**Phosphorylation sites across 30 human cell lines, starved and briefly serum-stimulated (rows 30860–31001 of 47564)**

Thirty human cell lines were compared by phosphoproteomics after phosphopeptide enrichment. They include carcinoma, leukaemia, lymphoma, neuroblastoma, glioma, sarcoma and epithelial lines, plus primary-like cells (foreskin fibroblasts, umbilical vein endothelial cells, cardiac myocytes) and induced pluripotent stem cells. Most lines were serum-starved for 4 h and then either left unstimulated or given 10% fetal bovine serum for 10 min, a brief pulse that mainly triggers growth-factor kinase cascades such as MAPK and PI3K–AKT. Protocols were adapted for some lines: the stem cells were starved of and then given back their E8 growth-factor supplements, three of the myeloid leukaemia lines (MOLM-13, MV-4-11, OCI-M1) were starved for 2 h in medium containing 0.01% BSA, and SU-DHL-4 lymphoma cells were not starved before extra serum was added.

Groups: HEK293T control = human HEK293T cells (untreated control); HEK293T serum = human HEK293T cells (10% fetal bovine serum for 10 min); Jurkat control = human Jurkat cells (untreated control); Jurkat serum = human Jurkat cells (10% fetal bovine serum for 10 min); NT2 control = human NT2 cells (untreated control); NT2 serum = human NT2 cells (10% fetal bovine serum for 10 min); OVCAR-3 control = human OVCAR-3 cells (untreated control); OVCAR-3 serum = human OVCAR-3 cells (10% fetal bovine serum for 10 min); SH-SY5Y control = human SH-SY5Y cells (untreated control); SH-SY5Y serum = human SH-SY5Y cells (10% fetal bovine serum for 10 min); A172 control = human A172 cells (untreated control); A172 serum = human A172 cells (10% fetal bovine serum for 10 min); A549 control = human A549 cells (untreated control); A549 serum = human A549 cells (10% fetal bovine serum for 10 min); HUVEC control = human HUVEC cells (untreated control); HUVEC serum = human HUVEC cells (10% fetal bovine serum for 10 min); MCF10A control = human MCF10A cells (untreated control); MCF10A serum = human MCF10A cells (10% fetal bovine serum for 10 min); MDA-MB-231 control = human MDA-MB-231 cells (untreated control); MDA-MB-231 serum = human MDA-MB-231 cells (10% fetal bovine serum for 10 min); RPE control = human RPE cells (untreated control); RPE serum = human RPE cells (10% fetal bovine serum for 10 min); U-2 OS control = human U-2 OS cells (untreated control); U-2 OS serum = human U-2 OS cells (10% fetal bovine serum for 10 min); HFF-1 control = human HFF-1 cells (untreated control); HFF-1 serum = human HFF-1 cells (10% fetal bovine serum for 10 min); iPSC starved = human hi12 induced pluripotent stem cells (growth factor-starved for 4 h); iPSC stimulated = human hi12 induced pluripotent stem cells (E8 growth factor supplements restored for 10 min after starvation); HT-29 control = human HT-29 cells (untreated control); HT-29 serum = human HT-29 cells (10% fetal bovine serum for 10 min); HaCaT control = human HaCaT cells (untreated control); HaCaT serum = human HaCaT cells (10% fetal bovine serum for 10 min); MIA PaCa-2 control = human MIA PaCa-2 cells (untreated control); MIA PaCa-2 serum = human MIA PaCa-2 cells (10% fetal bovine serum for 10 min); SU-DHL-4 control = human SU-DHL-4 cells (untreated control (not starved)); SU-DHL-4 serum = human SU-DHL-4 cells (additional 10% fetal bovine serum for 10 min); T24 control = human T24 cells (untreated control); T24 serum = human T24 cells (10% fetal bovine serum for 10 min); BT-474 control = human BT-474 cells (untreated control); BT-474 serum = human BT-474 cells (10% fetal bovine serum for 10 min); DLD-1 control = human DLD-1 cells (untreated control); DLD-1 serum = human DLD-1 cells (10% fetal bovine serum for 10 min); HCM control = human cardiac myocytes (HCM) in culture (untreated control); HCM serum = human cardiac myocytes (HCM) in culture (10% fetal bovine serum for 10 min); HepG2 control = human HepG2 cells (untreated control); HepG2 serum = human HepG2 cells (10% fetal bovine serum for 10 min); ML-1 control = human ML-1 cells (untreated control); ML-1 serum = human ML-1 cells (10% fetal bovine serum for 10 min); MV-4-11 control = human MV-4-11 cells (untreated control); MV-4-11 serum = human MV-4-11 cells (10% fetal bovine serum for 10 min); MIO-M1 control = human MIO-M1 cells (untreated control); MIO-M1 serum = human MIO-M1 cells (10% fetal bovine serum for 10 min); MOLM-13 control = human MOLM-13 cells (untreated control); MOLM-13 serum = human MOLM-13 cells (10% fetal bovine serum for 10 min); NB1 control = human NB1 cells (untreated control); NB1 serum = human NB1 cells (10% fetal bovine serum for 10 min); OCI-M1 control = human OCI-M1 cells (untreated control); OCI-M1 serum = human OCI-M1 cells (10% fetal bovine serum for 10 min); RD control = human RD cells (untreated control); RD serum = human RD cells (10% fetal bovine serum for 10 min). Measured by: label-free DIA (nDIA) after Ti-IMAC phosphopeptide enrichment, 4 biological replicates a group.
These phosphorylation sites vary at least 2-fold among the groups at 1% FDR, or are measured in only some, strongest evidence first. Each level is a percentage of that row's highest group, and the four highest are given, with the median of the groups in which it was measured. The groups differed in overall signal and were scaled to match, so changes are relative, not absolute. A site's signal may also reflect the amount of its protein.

• DNA damage-binding protein 1 (DDB1 S720) [Q16531] | Jurkat control (100), Jurkat serum (67), OCI-M1 control (40), HaCaT control (31), median of 34 (12)
• Lysophosphatidic acid receptor 1 (LPAR1 T351) [Q92633] | HFF-1 control (100), HFF-1 serum (37), HCM control (24), HCM serum (<1)
• cGMP-inhibited 3',5'-cyclic phosphodiesterase 3A (PDE3A S408) [Q14432] | A549 control (100), A549 serum (70), ML-1 control (39), HUVEC serum (31), median of 10 (27)
• Envoplakin (EVPL S799) [Q92817] | HaCaT serum (100), HaCaT control (88), OVCAR-3 control (21), OVCAR-3 serum (19), median of 6 (19)
• Zinc finger protein 106 (ZNF106 S1057) [Q9H2Y7] | MV-4-11 serum (100), MOLM-13 serum (97), MV-4-11 control (95), MOLM-13 control (79), median of 20 (23)
• Insulin receptor substrate 2 (IRS2 S1115) [Q9Y4H2] | RPE control (100), A549 serum (78), MIA PaCa-2 serum (73), RPE serum (63), median of 12 (39)
• Trafficking protein particle complex subunit 11 (TRAPPC11 S71) [Q7Z392] | SU-DHL-4 serum (100), SU-DHL-4 control (81), HUVEC serum (75), HUVEC control (64), median of 12 (13)
• Transmembrane protein 54 (TMEM54 T221) [Q969K7] | BT-474 serum (100), BT-474 control (78), HT-29 serum (29), HT-29 control (23), median of 14 (11)
• Ubiquitin carboxyl-terminal hydrolase BAP1 (BAP1 S292) [Q92560] | HT-29 serum (100), DLD-1 serum (94), HT-29 control (93), DLD-1 control (89), median of 60 (52)
• RNA-binding protein 14 (RBM14 Y528) [Q96PK6] | HEK293T serum (100), Jurkat control (11), HEK293T control (10), MOLM-13 control (9), median of 10 (7)
• Regulating synaptic membrane exocytosis protein 3 (RIMS3 T66) [Q9UJD0] | SH-SY5Y serum (100), SH-SY5Y control (43), U-2 OS control (8), U-2 OS serum (1)
• KN motif and ankyrin repeat domain-containing protein 2 (KANK2 S158) [Q63ZY3] | HCM control (100), HFF-1 serum (45), RPE control (41), HCM serum (39), median of 10 (17)
• Histone-lysine N-methyltransferase 2A (KMT2A S2315) [Q03164] | MV-4-11 serum (100), MV-4-11 control (91), U-2 OS serum (5), U-2 OS control (<1)
• Extended synaptotagmin-2 (ESYT2 S755) [A0FGR8] | MIA PaCa-2 control (100), HUVEC control (60), Jurkat control (51), A172 control (49), median of 24 (30)
• Borealin (CDCA8 T189) [Q53HL2] | T24 control (100), BT-474 control (71), BT-474 serum (46), HEK293T control (31), median of 30 (18)
• Teneurin-4 (TENM4 S199) [Q6N022] | NB1 serum (100), NB1 control (99), MIO-M1 serum (41), MCF10A serum (26), median of 12 (17)
• WD repeat-containing protein 46 (WDR46 S528) [O15213] | MIA PaCa-2 control (100), MIA PaCa-2 serum (57), MOLM-13 serum (40), HepG2 control (35), median of 16 (17)
• Envoplakin (EVPL T36) [Q92817] | HaCaT serum (100), OVCAR-3 serum (88), DLD-1 serum (83), DLD-1 control (68), median of 8 (59)
• Probable ATP-dependent RNA helicase DDX10 (DDX10 S829) [Q13206] | RD serum (100), HaCaT control (71), ML-1 control (66), ML-1 serum (63), median of 12 (42)
• Protein mono-ADP-ribosyltransferase PARP4 (PARP4 S1722) [Q9UKK3] | HCM serum (100), T24 serum (94), MCF10A serum (78), HUVEC control (78), median of 14 (42)
• ETS-related transcription factor Elf-2 (ELF2 S372) [Q15723] | SH-SY5Y control (100), OCI-M1 control (51), SH-SY5Y serum (42), OCI-M1 serum (42), median of 16 (12)
• Myelin expression factor 2 (MYEF2 S498) [Q9P2K5] | MV-4-11 serum (100), MV-4-11 control (99), Jurkat serum (94), Jurkat control (76), median of 12 (16)
• Semaphorin-6D (SEMA6D T773) [Q8NFY4] | ML-1 control (100), ML-1 serum (<1)
• G patch domain-containing protein 8 (GPATCH8 S1035) [Q9UKJ3] | MIA PaCa-2 serum (100), MIA PaCa-2 control (88), HFF-1 control (86), HT-29 control (86), median of 60 (51)
• YTH domain-containing protein 1 (YTHDC1 S424) [Q96MU7] | HepG2 serum (100), HepG2 control (85), SU-DHL-4 control (79), MCF10A control (77), median of 60 (56)
• BRD4-interacting chromatin-remodeling complex-associated protein (BICRA T1404) [Q9NZM4] | iPSC starved (100), RD control (75), RD serum (71), iPSC stimulated (62), median of 16 (34)
• ADP-ribosylation factor GTPase-activating protein 2 (ARFGAP2 S146) [Q8N6H7] | A172 serum (100), MCF10A control (87), A172 control (85), HCM serum (83), median of 60 (57)
• mRNA-decapping enzyme 1A (DCP1A S364) [Q9NPI6] | HepG2 serum (100), HEK293T control (74), A549 control (35), A549 serum (23), median of 10 (7)
• Nascent polypeptide-associated complex subunit alpha, muscle-specific form (NACA S1713) [E9PAV3] | RD control (100), RD serum (88), NB1 control (5), NB1 serum (3)
• Mitochondrial import inner membrane translocase subunit Tim8 A (TIMM8A S94) [O60220] | HepG2 control (100), HepG2 serum (57), SU-DHL-4 serum (42), ML-1 control (40), median of 18 (12)
• Twinfilin-1 (TWF1 T174) [Q12792] | HCM control (100), HCM serum (66), ML-1 serum (42), BT-474 serum (40), median of 10 (25)
• PHD and RING finger domain-containing protein 1 (PHRF1 T330) [Q9P1Y6] | HaCaT serum (100), MV-4-11 serum (85), HaCaT control (77), iPSC stimulated (75), median of 26 (32)
• Large neutral amino acids transporter small subunit 3 (SLC43A1 S262) [O75387] | HEK293T control (100), HEK293T serum (58), MOLM-13 control (22), HepG2 control (14), median of 10 (8)
• Uncharacterized protein KIAA1671 (KIAA1671 T564) [Q9BY89] | MCF10A serum (100), MCF10A control (99), HaCaT serum (39), MDA-MB-231 serum (25), median of 16 (8)
• Amyloid beta precursor protein binding family B member 1 (APBB1 S517) [O00213] | HCM control (100), HEK293T control (83), HEK293T serum (31), HCM serum (28), median of 10 (7)
• E3 ubiquitin-protein ligase E3D (UBE3D S381) [Q7Z6J8] | DLD-1 serum (100), NT2 control (92), SH-SY5Y control (76), DLD-1 control (72), median of 20 (41)
• Large ribosomal subunit protein uL24 (RPL26 T139) [P61254] | SU-DHL-4 control (100), SU-DHL-4 serum (94), MIA PaCa-2 control (23), MIA PaCa-2 serum (22), median of 12 (11)
• Proliferation marker protein Ki-67 (MKI67 T2692) [P46013] | iPSC stimulated (100), iPSC starved (90), NT2 serum (40), HaCaT control (33), median of 6 (33)
• E3 ubiquitin-protein ligase MYCBP2 (MYCBP2 S3377) [O75592] | MV-4-11 control (100), MV-4-11 serum (97), ML-1 serum (50), DLD-1 serum (48), median of 14 (16)
• AP-4 complex accessory subunit RUSC2 (RUSC2 S656) [Q8N2Y8] | SH-SY5Y serum (100), SH-SY5Y control (62), MDA-MB-231 control (25), T24 control (22), median of 26 (13)
• RNA-binding protein 15 (RBM15 S741) [Q96T37] | SU-DHL-4 control (100), SU-DHL-4 serum (88), NT2 control (87), HEK293T control (82), median of 60 (49)
• Protein FAM83B (FAM83B T439) [Q5T0W9] | HaCaT control (100), HaCaT serum (43), DLD-1 control (27), DLD-1 serum (6), median of 6 (6)
• Nascent polypeptide-associated complex subunit alpha, muscle-specific form (NACA S1474) [E9PAV3] | RD control (100), RD serum (98), NB1 control (3), NB1 serum (<1)
• Proliferation marker protein Ki-67 (MKI67 T2113) [P46013] | OCI-M1 control (100), OCI-M1 serum (47), HaCaT control (31), MOLM-13 control (29), median of 16 (14)
• Zinc finger and BTB domain-containing protein 17 (ZBTB17 S120) [Q13105] | Jurkat control (100), Jurkat serum (89), NT2 control (66), BT-474 control (66), median of 60 (46)
• LIM domain only protein 7 (LMO7 S1485) [Q8WWI1] | HFF-1 control (100), A172 control (47), HCM control (42), HFF-1 serum (32), median of 12 (16)
• Pericentriolar material 1 protein (PCM1 S1283) [Q15154] | SU-DHL-4 control (100), MIA PaCa-2 serum (69), MOLM-13 serum (56), MOLM-13 control (43), median of 26 (24)
• Protein SCAF11 (SCAF11 S626) [Q99590] | SH-SY5Y control (100), SU-DHL-4 control (98), SU-DHL-4 serum (82), NT2 control (79), median of 34 (40)
• Vesicle-associated membrane protein 4 (VAMP4 S20) [O75379] | RD serum (100), RD control (78), OVCAR-3 serum (15), T24 serum (7), median of 8 (5)
• Amphoterin-induced protein 2 (AMIGO2 S488) [Q86SJ2] | U-2 OS serum (100), ML-1 serum (24), A549 serum (14), DLD-1 serum (12), median of 10 (10)
• Transmembrane protein 74B (TMEM74B S222) [Q9NUR3] | NT2 serum (100), HEK293T serum (99), NT2 control (78), HEK293T control (64), median of 10 (14)
• FERM, ARHGEF and pleckstrin domain-containing protein 2 (FARP2 S876) [O94887] | HCM serum (100), HCM control (46), RD control (41), RPE serum (38), median of 18 (17)
• TATA box-binding protein-associated factor RNA polymerase I subunit C (TAF1C T852) [Q15572] | NT2 control (100), Jurkat control (64), OCI-M1 control (54), SH-SY5Y serum (53), median of 24 (25)
• Smad nuclear-interacting protein 1 (SNIP1 S35) [Q8TAD8] | HepG2 serum (100), HepG2 control (93), HT-29 control (89), MIA PaCa-2 serum (87), median of 60 (60)
• Apoptosis-inducing factor 1, mitochondrial (AIFM1 S116) [O95831] | Jurkat control (100), Jurkat serum (43), MIA PaCa-2 serum (41), MIA PaCa-2 control (37), median of 12 (24)
• A-kinase anchor protein 13 (AKAP13 T2256) [Q12802] | ML-1 control (100), MIA PaCa-2 serum (98), MIA PaCa-2 control (96), ML-1 serum (65), median of 12 (35)
• Symplekin (SYMPK S13) [Q92797] | BT-474 serum (100), RD control (98), RD serum (88), BT-474 control (81), median of 16 (28)
• NADH dehydrogenase [ubiquinone] 1 beta subcomplex subunit 9 (NDUFB9 S85) [Q9Y6M9] | MOLM-13 control (100), MOLM-13 serum (62), OCI-M1 control (49), OCI-M1 serum (41), median of 14 (17)
• Ubiquitin carboxyl-terminal hydrolase 20 (USP20 S373) [Q9Y2K6] | Jurkat serum (100), Jurkat control (95), MCF10A control (57), MOLM-13 control (53), median of 60 (22)
• Anaphase-promoting complex subunit 1 (ANAPC1 S727) [Q9H1A4] | NT2 control (100), NT2 serum (97), T24 control (60), SH-SY5Y control (44), median of 30 (18)
• Thyroid hormone receptor-associated protein 3 (THRAP3 S243) [Q9Y2W1] | SU-DHL-4 control (100), HFF-1 control (95), MIA PaCa-2 serum (92), MCF10A control (89), median of 60 (56)
• Peregrin (BRPF1 T56) [P55201] | OVCAR-3 control (100), SU-DHL-4 serum (96), SU-DHL-4 control (72), OVCAR-3 serum (32), median of 12 (15)
• Rho GTPase-activating protein 27 (ARHGAP27 S84) [Q6ZUM4] | DLD-1 serum (100), MCF10A serum (58), OVCAR-3 serum (46), MDA-MB-231 serum (34), median of 16 (15)
• Glucose 1,6-bisphosphate synthase (PGM2L1 T69) [Q6PCE3] | MIO-M1 control (100), MIO-M1 serum (96), A172 serum (57), A549 control (49), median of 18 (14)
• RelA-associated inhibitor (PPP1R13L T95) [Q8WUF5] | HaCaT control (100), HaCaT serum (81), T24 serum (20), T24 control (20), median of 10 (9)
• Proton-coupled zinc antiporter SLC30A1 (SLC30A1 S426) [Q9Y6M5] | MCF10A control (100), MCF10A serum (55), ML-1 control (35), HepG2 control (31), median of 14 (16)
• Neuroblast differentiation-associated protein AHNAK (AHNAK S1344) [Q09666] | HaCaT serum (100), MDA-MB-231 control (69), HaCaT control (66), HCM control (59), median of 28 (22)
• Activity-dependent neuroprotector homeobox protein (ADNP S289) [Q9H2P0] | HT-29 control (100), BT-474 control (63), HT-29 serum (62), RD control (46), median of 28 (13)
• Tripartite motif-containing protein 29 (TRIM29 S130) [Q14134] | HaCaT serum (100), OVCAR-3 serum (84), OVCAR-3 control (72), HaCaT control (33), median of 8 (8)
• Stathmin-3 (STMN3 S60) [Q9NZ72] | NB1 serum (100), NB1 control (65), ML-1 serum (5), ML-1 control (1)
• Angiogenic factor with G patch and FHA domains 1 (AGGF1 T16) [Q8N302] | Jurkat control (100), Jurkat serum (77), iPSC stimulated (64), SH-SY5Y serum (56), median of 28 (30)
• Histone acetyltransferase KAT7 (KAT7 S80) [O95251] | MIA PaCa-2 control (100), MIA PaCa-2 serum (99), BT-474 control (76), T24 serum (64), median of 18 (41)
• TPR and ankyrin repeat-containing protein 1 (TRANK1 Y1276) [O15050] | SU-DHL-4 control (100), SU-DHL-4 serum (48), OCI-M1 serum (1), OCI-M1 control (<1)
• Aldehyde dehydrogenase family 3 member B1 (ALDH3B1 S279) [P43353] | A549 serum (100), OVCAR-3 serum (73), A549 control (67), MV-4-11 control (39), median of 16 (7)
• Nuclear pore complex protein Nup98-Nup96 (NUP98 T687) [P52948] | A549 control (100), NT2 control (100), SH-SY5Y serum (82), NT2 serum (79), median of 18 (35)
• Negative elongation factor E (NELFE S353) [P18615] | iPSC stimulated (100), iPSC starved (90), HEK293T serum (88), HEK293T control (88), median of 60 (54)
• Brefeldin A-inhibited guanine nucleotide-exchange protein 1 (ARFGEF1 S234) [Q9Y6D6] | HCM serum (100), MOLM-13 control (96), MOLM-13 serum (88), MCF10A serum (81), median of 60 (30)
• Hexokinase-1 (HK1 S178) [P19367] | MCF10A control (100), MCF10A serum (94), ML-1 control (39), T24 serum (29), median of 12 (6)
• Ras-specific guanine nucleotide-releasing factor 2 (RASGRF2 S718) [O14827] | HT-29 serum (100), HT-29 control (80), DLD-1 control (28), HepG2 control (27), median of 18 (8)
• Serine/arginine repetitive matrix protein 2 (SRRM2 S1179) [Q9UQ35] | MCF10A control (100), HEK293T control (99), NT2 control (94), SU-DHL-4 serum (91), median of 60 (49)
• Serine/threonine-protein kinase Sgk2 (SGK2 S10) [Q9HBY8] | HT-29 control (100), HT-29 serum (99), A549 control (31), A549 serum (27), median of 6 (27)
• Homeobox protein HMX2 (HMX2 S128) [A2RU54] | MV-4-11 serum (100), MV-4-11 control (93), MOLM-13 serum (13), MOLM-13 control (12), median of 8 (5)
• Protein Aster-A (GRAMD1A S14) [Q96CP6] | A549 control (100), SH-SY5Y serum (63), A549 serum (61), OVCAR-3 control (59), median of 8 (56)
• Centlein (CNTLN S8) [Q9NXG0] | NT2 control (100), T24 serum (72), OVCAR-3 control (68), A172 control (65), median of 28 (22)
• Serine/threonine-protein kinase VRK1 (VRK1 S158) [Q99986] | SU-DHL-4 control (100), MOLM-13 serum (73), SU-DHL-4 serum (69), MOLM-13 control (49), median of 8 (13)
• SH3 domain-binding protein 4 (SH3BP4 S19) [Q9P0V3] | RPE control (100), BT-474 control (80), DLD-1 control (76), RD control (76), median of 10 (56)
• RNA-binding protein 10 (RBM10 S22) [P98175] | SU-DHL-4 serum (100), SU-DHL-4 control (86), MIA PaCa-2 control (59), MIA PaCa-2 serum (51), median of 12 (26)
• Microtubule-associated protein 2 (MAP2 S1591) [P11137] | ML-1 control (100), ML-1 serum (1)
• Tripartite motif-containing protein 67 (TRIM67 S283) [Q6ZTA4] | NB1 control (100), NB1 serum (99), OVCAR-3 control (5), OVCAR-3 serum (5)
• NF-kappa-B-activating protein (NKAP Y309) [Q8N5F7] | MIA PaCa-2 serum (100), NT2 control (80), Jurkat serum (58), MOLM-13 control (53), median of 24 (26)
• KRT7 protein (KRT7 S168) [P08729] | MCF10A serum (100), MCF10A control (97), A549 control (31), A549 serum (26), median of 14 (13)
• ATP-dependent DNA helicase PIF1 (PIF1 S151) [Q9H611] | iPSC stimulated (100), iPSC starved (95), NT2 serum (77), NT2 control (72), median of 6 (72)
• AT-rich interactive domain-containing protein 5B (ARID5B Y1082) [Q14865] | MCF10A serum (100), HaCaT control (60), HaCaT serum (45), MCF10A control (24), median of 8 (18)
• Rho GTPase-activating protein 32 (ARHGAP32 S738) [A7KAX9] | DLD-1 control (100), HT-29 serum (85), HaCaT serum (77), HaCaT control (66), median of 12 (54)
• Eukaryotic translation initiation factor 4 gamma 3 (EIF4G3 T438) [O43432] | HT-29 serum (100), HT-29 control (78), MCF10A control (67), RPE control (53), median of 12 (29)
• RUN domain-containing protein 3A (RUNDC3A S436) [Q59EK9] | NB1 serum (100), NB1 control (59), SH-SY5Y control (9), SH-SY5Y serum (<1)
• Liprin-beta-2 (PPFIBP2 Y516) [Q8ND30] | HaCaT serum (100), A549 control (29), DLD-1 control (29), A549 serum (28), median of 24 (18)
• E3 ubiquitin-protein ligase UHRF1 (UHRF1 S91) [Q96T88] | Jurkat control (100), MOLM-13 control (94), MOLM-13 serum (80), Jurkat serum (75), median of 26 (27)
• Neuron navigator 1 (NAV1 S1394) [Q8NEY1] | HCM control (100), RPE serum (82), HCM serum (78), RD control (43), median of 6 (43)
• Protein SEC13 homolog (SEC13 S309) [P55735] | SU-DHL-4 control (100), NT2 serum (95), NT2 control (91), MIA PaCa-2 serum (91), median of 24 (19)
• Protein unc-13 homolog D (UNC13D Y261) [Q70J99] | HFF-1 control (100), HFF-1 serum (76), HUVEC serum (75), U-2 OS control (38), median of 12 (19)
• Protein Wiz (WIZ S1122) [O95785] | MV-4-11 serum (100), MV-4-11 control (74), NT2 control (8), iPSC starved (5), median of 8 (5)
• Serine/arginine-rich splicing factor 9 (SRSF9 S211) [Q13242] | MIA PaCa-2 serum (100), MIA PaCa-2 control (76), SU-DHL-4 control (76), NT2 control (75), median of 60 (51)
• Splicing factor 3B subunit 1 (SF3B1 T223) [O75533] | SH-SY5Y control (100), OCI-M1 control (96), OCI-M1 serum (95), RPE serum (88), median of 60 (64)
• Formin-like protein 1 (FMNL1 S863) [O95466] | MOLM-13 control (100), MOLM-13 serum (63), Jurkat serum (12), SU-DHL-4 control (5), median of 6 (5)
• Zinc finger protein 462 (ZNF462 S624) [Q96JM2] | RD control (100), RD serum (98), OVCAR-3 serum (65), OVCAR-3 control (64), median of 12 (25)
• Ran-binding protein 3 (RANBP3 S125) [Q9H6Z4] | RD serum (100), RD control (42), MCF10A control (12), OVCAR-3 serum (11), median of 6 (11)
• Ubiquitin-associated protein 2 (UBAP2 S289) [Q5T6F2] | HCM control (100), HCM serum (24), HEK293T control (23), HT-29 control (22), median of 14 (5)
• Ankyrin repeat domain-containing protein 12 (ANKRD12 S526) [Q6UB98] | BT-474 serum (100), BT-474 control (79), MV-4-11 control (72), MV-4-11 serum (66), median of 24 (24)
• Palmitoyltransferase ZDHHC5 (ZDHHC5 T574) [Q9C0B5] | MDA-MB-231 control (100), U-2 OS control (57), MDA-MB-231 serum (2), U-2 OS serum (<1)
• Paired amphipathic helix protein Sin3a (SIN3A S1161) [Q96ST3] | SU-DHL-4 control (100), SU-DHL-4 serum (67), HepG2 serum (53), MOLM-13 serum (51), median of 14 (19)
• Chloride intracellular channel protein 4 (CLIC4 S4) [Q9Y696] | HCM control (100), HUVEC control (85), HCM serum (50), HUVEC serum (50), median of 24 (18)
• Nucleolar protein 10 (NOL10 S475) [Q9BSC4] | MOLM-13 control (100), MOLM-13 serum (88), OCI-M1 serum (41), Jurkat serum (41), median of 12 (23)
• Semaphorin-6B (SEMA6B T805) [Q9H3T3] | HUVEC serum (100), ML-1 serum (34), HUVEC control (27), RD control (25), median of 18 (11)
• Neuroblast differentiation-associated protein AHNAK (AHNAK S1542) [Q09666] | HFF-1 control (100), HaCaT control (62), HaCaT serum (59), HFF-1 serum (56), median of 34 (11)
• Leucine-rich repeat flightless-interacting protein 2 (LRRFIP2 S260) [Q9Y608] | MIO-M1 serum (100), HCM control (60), RD control (56), RD serum (38), median of 10 (32)
• Microtubule-associated tumor suppressor 1 (MTUS1 T430) [Q9ULD2] | OVCAR-3 serum (100), DLD-1 control (78), DLD-1 serum (63), OVCAR-3 control (33), median of 6 (33)
• Transmembrane protein 214 (TMEM214 S455) [Q6NUQ4] | HepG2 serum (100), ML-1 serum (68), MIO-M1 serum (68), MCF10A control (43), median of 22 (9)
• Heat shock protein 105 kDa (HSPH1 S2) [Q92598] | SU-DHL-4 control (100), SU-DHL-4 serum (72), HaCaT control (40), HT-29 control (36), median of 10 (30)
• Transmembrane protein with metallophosphoesterase domain (TMPPE S155) [Q6ZT21] | T24 control (100), T24 serum (57), Jurkat control (<1), Jurkat serum (<1)
• Protein-tyrosine kinase 2-beta (PTK2B Y819) [Q14289] | MV-4-11 serum (100), MV-4-11 control (97), SU-DHL-4 serum (37), SU-DHL-4 control (21), median of 6 (21)
• Proton-coupled zinc antiporter SLC30A1 (SLC30A1 S473) [Q9Y6M5] | ML-1 control (100), ML-1 serum (81), OVCAR-3 control (43), HepG2 control (36), median of 10 (26)
• Zinc fingers and homeoboxes protein 1 (ZHX1 S686) [Q9UKY1] | U-2 OS control (100), U-2 OS serum (79), OCI-M1 control (71), OCI-M1 serum (51), median of 10 (12)
• TGF-beta-activated kinase 1 and MAP3K7-binding protein 3 (TAB3 T404) [Q8N5C8] | MCF10A serum (100), HCM serum (53), MIO-M1 serum (51), MIO-M1 control (44), median of 24 (20)
• RNA-binding protein 33 (RBM33 S741) [Q96EV2] | SU-DHL-4 control (100), SU-DHL-4 serum (89), SH-SY5Y control (86), SH-SY5Y serum (84), median of 60 (52)
• E3 ubiquitin-protein ligase TRIM32 (TRIM32 S328) [Q13049] | A172 serum (100), HUVEC serum (47), NB1 serum (45), NB1 control (43), median of 28 (17)
• Stromal interaction molecule 2 (STIM2 S613) [Q9P246] | T24 serum (100), Jurkat control (79), T24 control (68), Jurkat serum (52), median of 8 (46)
• Zinc finger protein basonuclin-2 (BNC2 T7) [Q6ZN30] | HCM control (100), HCM serum (88), RPE serum (43), RPE control (42), median of 14 (17)
• Glycogen phosphorylase, brain form (PYGB S430) [P11216] | MCF10A control (100), MCF10A serum (71), ML-1 serum (20), ML-1 control (19), median of 6 (19)
• 5'-AMP-activated protein kinase subunit gamma-2 (PRKAG2 S87) [Q9UGJ0] | MCF10A serum (100), MCF10A control (87), BT-474 serum (87), HEK293T serum (54), median of 6 (54)
• Cyclin-dependent kinase 2-interacting protein (CINP S70) [Q9BW66] | Jurkat control (100), Jurkat serum (80), OVCAR-3 control (73), OVCAR-3 serum (70), median of 12 (49)
• Stromal interaction molecule 1 (STIM1 S521) [Q13586] | Jurkat serum (100), Jurkat control (73), SU-DHL-4 serum (46), HaCaT serum (33), median of 12 (19)
• Paralemmin-3 (PALM3 S550) [A6NDB9] | U-2 OS serum (100), iPSC stimulated (91), U-2 OS control (73), A172 serum (56), median of 6 (56)
• TATA box-binding protein-associated factor RNA polymerase I subunit C (TAF1C T834) [Q15572] | HepG2 control (100), HepG2 serum (97), Jurkat serum (85), Jurkat control (78), median of 48 (37)
• Palmitoyltransferase ZDHHC8 (ZDHHC8 S286) [Q9ULC8] | HFF-1 serum (100), ML-1 serum (59), MIO-M1 serum (16), MIO-M1 control (12), median of 12 (5)
• Peptidyl-prolyl cis-trans isomerase FKBP3 (FKBP3 T11) [Q00688] | HepG2 serum (100), HCM control (84), BT-474 control (77), HCM serum (63), median of 20 (9)
• Tyrosine-protein kinase BAZ1B (BAZ1B S152) [Q9UIG0] | SU-DHL-4 control (100), SU-DHL-4 serum (93), MIA PaCa-2 control (43), SH-SY5Y control (31), median of 10 (18)
• Nuclear receptor corepressor 1 (NCOR1 S140) [O75376] | MIO-M1 control (100), BT-474 serum (62), MIO-M1 serum (42), HepG2 control (31), median of 14 (16)
• Potassium channel subfamily T member 2 (KCNT2 S1120) [Q6UVM3] | NB1 serum (100), NB1 control (94), RPE serum (9), RPE control (4), median of 6 (4)
• Actin-related protein 3 (ACTR3 T326) [P61158] | HCM control (100), MOLM-13 control (28), MCF10A control (27), HCM serum (2), median of 6 (2)
• EH domain-binding protein 1-like protein 1 (EHBP1L1 S367) [Q8N3D4] | HaCaT control (100), HT-29 control (99), HFF-1 control (69), HaCaT serum (65), median of 14 (12)
• Protein FAM83G (FAM83G S613) [A6ND36] | MDA-MB-231 control (100), OVCAR-3 control (91), MDA-MB-231 serum (67), A549 serum (34), median of 12 (12)